# Primary metabolites across ten brain regions of C57BL/6NCrl mice at three ages

Ten brain regions were dissected from saline-perfused male and female C57BL/6NCrl mice at 3 weeks (adolescence), 16 weeks and 59 weeks of age. Polar extracts were derivatized by methoximation and trimethylsilylation and analysed by gas chromatography–time-of-flight mass spectrometry. This method covers sugars, sugar phosphates, organic acids, amino acids and neurotransmitters.

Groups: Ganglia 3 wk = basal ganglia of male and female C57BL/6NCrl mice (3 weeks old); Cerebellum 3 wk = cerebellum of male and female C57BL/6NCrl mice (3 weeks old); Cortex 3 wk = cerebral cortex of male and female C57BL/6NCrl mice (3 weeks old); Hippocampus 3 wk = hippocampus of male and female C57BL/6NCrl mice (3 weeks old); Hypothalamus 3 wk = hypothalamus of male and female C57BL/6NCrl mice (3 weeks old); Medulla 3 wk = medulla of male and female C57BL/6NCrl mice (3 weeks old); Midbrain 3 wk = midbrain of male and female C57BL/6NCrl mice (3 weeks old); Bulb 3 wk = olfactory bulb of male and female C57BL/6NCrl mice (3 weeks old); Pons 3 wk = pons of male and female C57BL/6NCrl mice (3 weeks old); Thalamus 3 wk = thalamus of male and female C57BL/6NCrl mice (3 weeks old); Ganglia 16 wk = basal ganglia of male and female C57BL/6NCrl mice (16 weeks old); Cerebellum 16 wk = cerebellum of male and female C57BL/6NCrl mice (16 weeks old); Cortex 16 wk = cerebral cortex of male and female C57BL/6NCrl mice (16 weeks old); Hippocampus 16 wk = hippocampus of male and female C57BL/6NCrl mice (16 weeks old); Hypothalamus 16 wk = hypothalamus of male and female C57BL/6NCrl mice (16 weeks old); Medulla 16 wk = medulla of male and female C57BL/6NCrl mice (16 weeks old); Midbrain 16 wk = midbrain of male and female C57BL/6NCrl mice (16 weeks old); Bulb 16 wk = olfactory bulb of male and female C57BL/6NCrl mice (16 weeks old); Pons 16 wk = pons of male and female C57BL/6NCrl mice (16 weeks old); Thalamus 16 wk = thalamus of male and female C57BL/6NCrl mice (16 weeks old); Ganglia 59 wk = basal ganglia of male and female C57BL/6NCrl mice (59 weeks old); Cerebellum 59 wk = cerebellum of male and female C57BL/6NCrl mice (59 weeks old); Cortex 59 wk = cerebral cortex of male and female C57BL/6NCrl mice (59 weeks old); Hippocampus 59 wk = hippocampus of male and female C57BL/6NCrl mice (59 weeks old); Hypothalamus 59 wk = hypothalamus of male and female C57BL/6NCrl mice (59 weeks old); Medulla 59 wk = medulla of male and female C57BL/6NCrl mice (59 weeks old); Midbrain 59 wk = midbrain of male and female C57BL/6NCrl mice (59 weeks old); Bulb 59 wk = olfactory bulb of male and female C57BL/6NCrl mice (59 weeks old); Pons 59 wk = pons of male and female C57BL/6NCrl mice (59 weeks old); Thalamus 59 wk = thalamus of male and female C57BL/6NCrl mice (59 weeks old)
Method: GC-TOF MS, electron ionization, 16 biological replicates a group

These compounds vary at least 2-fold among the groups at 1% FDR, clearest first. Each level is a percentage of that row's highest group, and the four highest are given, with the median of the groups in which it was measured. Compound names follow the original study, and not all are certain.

Compound	Levels
Guanidinosuccinic acid	Bulb 16 wk (100), Bulb 59 wk (76), Bulb 3 wk (53), Ganglia 3 wk (36), median of 30 (10)
Glucose 6-phosphate	Midbrain 3 wk (100), Hippocampus 16 wk (93), Hippocampus 3 wk (91), Hippocampus 59 wk (85), median of 30 (31)
3,4-Dihydroxyphenylacetic acid	Ganglia 59 wk (100), Ganglia 16 wk (73), Ganglia 3 wk (51), Bulb 59 wk (14), median of 30 (10)
IMP	Thalamus 3 wk (100), Hypothalamus 3 wk (99), Cortex 3 wk (97), Hippocampus 3 wk (95), median of 30 (30)
Galactosylglycerol	Pons 3 wk (100), Medulla 3 wk (99), Thalamus 3 wk (75), Midbrain 3 wk (70), median of 30 (17)
Fructose 6-phosphate	Hippocampus 3 wk (100), Hippocampus 16 wk (90), Hippocampus 59 wk (87), Pons 3 wk (75), median of 30 (29)
beta-Alanine	Midbrain 59 wk (100), Hypothalamus 59 wk (85), Midbrain 16 wk (84), Hypothalamus 16 wk (82), median of 30 (28)
Norepinephrine	Hypothalamus 16 wk (100), Hypothalamus 59 wk (79), Hypothalamus 3 wk (50), Pons 16 wk (46), median of 30 (28)
Fructose 1,6-bisphosphate	Medulla 16 wk (100), Pons 3 wk (91), Medulla 59 wk (84), Pons 59 wk (82), median of 30 (38)
Glutathione	Bulb 16 wk (100), Cerebellum 3 wk (94), Bulb 59 wk (84), Bulb 3 wk (74), median of 30 (40)
5-Hydroxyindole-3-acetic acid	Midbrain 3 wk (100), Thalamus 3 wk (99), Thalamus 16 wk (97), Hypothalamus 3 wk (90), median of 30 (55)
Aminomalonic acid	Medulla 3 wk (100), Medulla 16 wk (93), Medulla 59 wk (85), Pons 3 wk (70), median of 30 (25)
2-Aminoadipic acid	Cerebellum 16 wk (100), Bulb 3 wk (78), Cortex 16 wk (74), Cortex 59 wk (67), median of 30 (36)
Glycerol 3-phosphate	Hypothalamus 16 wk (100), Cerebellum 16 wk (95), Hypothalamus 59 wk (84), Bulb 59 wk (83), median of 30 (53)
Dehydroascorbic acid	Cerebellum 3 wk (100), Cerebellum 16 wk (79), Cortex 16 wk (78), Hippocampus 16 wk (74), median of 30 (47)
Serotonin	Pons 59 wk (100), Pons 16 wk (85), Medulla 59 wk (83), Medulla 16 wk (80), median of 30 (53)
AMP	Cortex 16 wk (100), Cerebellum 16 wk (95), Midbrain 16 wk (50), Hippocampus 16 wk (50), median of 30 (27)
2-Pyrrolidinone	Bulb 59 wk (100), Bulb 16 wk (79), Midbrain 59 wk (78), Midbrain 3 wk (78), median of 30 (51)
Citric acid	Cortex 3 wk (100), Cortex 16 wk (87), Bulb 3 wk (83), Bulb 16 wk (75), median of 30 (51)
Ascorbic acid	Cerebellum 16 wk (100), Cortex 16 wk (99), Bulb 59 wk (81), Bulb 16 wk (76), median of 30 (34)
Ethanolamine	Hypothalamus 3 wk (100), Midbrain 3 wk (99), Thalamus 3 wk (83), Pons 3 wk (82), median of 30 (59)
2-Hydroxyglutaric acid	Thalamus 16 wk (100), Medulla 16 wk (93), Midbrain 16 wk (92), Pons 16 wk (88), median of 30 (67)
1,5-Anhydroglucitol	Bulb 59 wk (100), Cerebellum 16 wk (88), Cortex 59 wk (86), Cerebellum 59 wk (85), median of 30 (61)
Lyxitol	Cortex 59 wk (100), Cortex 16 wk (98), Cerebellum 16 wk (84), Bulb 59 wk (82), median of 30 (54)
FA 20:1	Medulla 59 wk (100), Pons 59 wk (99), Medulla 16 wk (85), Pons 16 wk (70), median of 30 (43)
Galactose 6-phosphate	Hippocampus 16 wk (100), Pons 59 wk (93), Pons 16 wk (85), Medulla 16 wk (79), median of 30 (38)
Fructose 1-phosphate	Medulla 3 wk (100), Bulb 3 wk (73), Pons 3 wk (67), Midbrain 3 wk (65), median of 30 (34)
Glucose	Medulla 3 wk (100), Pons 3 wk (79), Hippocampus 3 wk (78), Hippocampus 16 wk (77), median of 30 (50)
Gluconic acid	Bulb 59 wk (100), Cortex 16 wk (90), Bulb 16 wk (85), Cerebellum 16 wk (76), median of 30 (57)
Homoserine	Bulb 3 wk (100), Cerebellum 3 wk (93), Midbrain 3 wk (83), Hypothalamus 3 wk (78), median of 30 (56)
Saccharic acid	Bulb 3 wk (100), Ganglia 3 wk (84), Cerebellum 3 wk (82), Medulla 3 wk (79), median of 30 (55)
Glycerol	Medulla 16 wk (100), Pons 16 wk (88), Cortex 16 wk (88), Midbrain 59 wk (87), median of 30 (70)
N-Acetylmannosamine	Hypothalamus 3 wk (100), Thalamus 3 wk (94), Ganglia 3 wk (90), Cortex 3 wk (86), median of 30 (62)
Conduritol B epoxide	Cerebellum 59 wk (100), Cerebellum 16 wk (95), Hypothalamus 59 wk (94), Medulla 3 wk (94), median of 30 (77)
Maltose	Bulb 3 wk (100), Bulb 59 wk (99), Bulb 16 wk (77), Pons 3 wk (72), median of 30 (51)
Hydroquinone	Cerebellum 3 wk (100), Bulb 16 wk (90), Cerebellum 16 wk (90), Bulb 3 wk (86), median of 30 (64)
2-Deoxypentitol	Cortex 3 wk (100), Thalamus 3 wk (100), Midbrain 3 wk (96), Ganglia 3 wk (94), median of 30 (71)
Lyxose	Hippocampus 59 wk (100), Medulla 16 wk (93), Ganglia 16 wk (93), Pons 16 wk (90), median of 30 (74)
Erythronic acid lactone	Cerebellum 3 wk (100), Bulb 3 wk (96), Bulb 16 wk (90), Midbrain 59 wk (86), median of 30 (70)
Xylitol	Bulb 3 wk (100), Bulb 59 wk (96), Bulb 16 wk (81), Cortex 59 wk (69), median of 30 (59)
Fructose	Cerebellum 59 wk (100), Cerebellum 16 wk (80), Hippocampus 16 wk (79), Midbrain 59 wk (74), median of 30 (61)
5'-Methylthioadenosine	Midbrain 3 wk (100), Thalamus 3 wk (97), Bulb 3 wk (92), Hypothalamus 3 wk (84), median of 30 (52)
4-Hydroxyphenyllactic acid	Hippocampus 59 wk (100), Ganglia 16 wk (99), Thalamus 16 wk (95), Ganglia 59 wk (87), median of 30 (69)
Ribulose 5-phosphate	Medulla 3 wk (100), Pons 3 wk (98), Hippocampus 3 wk (89), Pons 16 wk (82), median of 30 (63)
Glucose 1-phosphate	Bulb 16 wk (100), Hippocampus 16 wk (96), Bulb 3 wk (92), Bulb 59 wk (87), median of 30 (67)
Ribose	Midbrain 59 wk (100), Medulla 59 wk (91), Medulla 16 wk (90), Hypothalamus 59 wk (90), median of 30 (64)
3-Phosphoglyceric acid	Ganglia 16 wk (100), Ganglia 59 wk (94), Cerebellum 16 wk (54), Bulb 16 wk (51), median of 30 (36)
Phosphoenolpyruvic acid	Bulb 3 wk (100), Bulb 59 wk (97), Bulb 16 wk (93), Hypothalamus 16 wk (92), median of 30 (62)
Alloxanic acid	Bulb 16 wk (100), Bulb 59 wk (94), Ganglia 59 wk (92), Cerebellum 16 wk (91), median of 30 (58)
Succinic acid	Cortex 59 wk (100), Cortex 16 wk (99), Thalamus 16 wk (94), Cerebellum 16 wk (93), median of 30 (55)
2,5-Dihydroxypyrazine	Bulb 16 wk (100), Cerebellum 59 wk (100), Cerebellum 3 wk (97), Cerebellum 16 wk (96), median of 30 (74)
UDP-N-acetylglucosamine	Cerebellum 3 wk (100), Bulb 3 wk (95), Hippocampus 16 wk (92), Bulb 16 wk (90), median of 30 (68)
Xylonolactone	Pons 59 wk (100), Bulb 16 wk (99), Ganglia 16 wk (95), Ganglia 59 wk (93), median of 30 (75)
Methyl phosphate	Hypothalamus 3 wk (100), Bulb 3 wk (98), Pons 3 wk (81), Medulla 3 wk (76), median of 30 (61)
Levoglucosan	Cortex 16 wk (100), Hippocampus 16 wk (94), Bulb 59 wk (93), Bulb 16 wk (92), median of 30 (66)
Spermine	Pons 3 wk (100), Medulla 59 wk (91), Pons 59 wk (79), Pons 16 wk (79), median of 30 (53)
Xylulose	Bulb 3 wk (100), Bulb 59 wk (74), Bulb 16 wk (65), Medulla 3 wk (61), median of 30 (51)
Ribose 5-phosphate	Midbrain 16 wk (100), Pons 16 wk (91), Hypothalamus 16 wk (90), Midbrain 59 wk (89), median of 30 (70)
Inositol monophosphate	Pons 59 wk (100), Medulla 59 wk (97), Bulb 16 wk (96), Cortex 16 wk (87), median of 30 (68)
Inositol	Cerebellum 59 wk (100), Hippocampus 59 wk (84), Cerebellum 16 wk (76), Bulb 16 wk (74), median of 30 (60)
beta-Glutamic acid	Bulb 16 wk (100), Cerebellum 16 wk (97), Cortex 59 wk (81), Bulb 3 wk (80), median of 30 (56)
Bisphosphoglyceric acid	Pons 59 wk (100), Thalamus 16 wk (92), Bulb 59 wk (90), Medulla 3 wk (87), median of 30 (61)
Cysteine	Medulla 16 wk (100), Thalamus 59 wk (76), Thalamus 16 wk (71), Pons 59 wk (68), median of 30 (51)
MG 18:0	Thalamus 59 wk (100), Pons 59 wk (95), Pons 3 wk (83), Medulla 16 wk (83), median of 30 (66)
Oxalic acid	Hippocampus 3 wk (100), Midbrain 59 wk (95), Cerebellum 16 wk (91), Cerebellum 59 wk (77), median of 30 (56)
Oleamide	Midbrain 59 wk (100), Midbrain 3 wk (96), Medulla 16 wk (94), Cerebellum 16 wk (93), median of 30 (64)
Phthalic acid	Cerebellum 16 wk (100), Pons 59 wk (88), Hippocampus 16 wk (84), Cortex 59 wk (83), median of 30 (67)

Neurotransmitters and their metabolites peak in regions known for the corresponding pathways. The dopamine metabolite DOPAC is highest in basal ganglia, which contain the dopamine-innervated striatum. Norepinephrine is highest in hypothalamus, which receives dense noradrenergic input. Serotonin is highest in pons and its metabolite 5-HIAA in midbrain, which hold the raphe nuclei. Sugar phosphates and the ascorbate/dehydroascorbate pair change quickly after death, so their regional peaks may partly reflect dissection timing.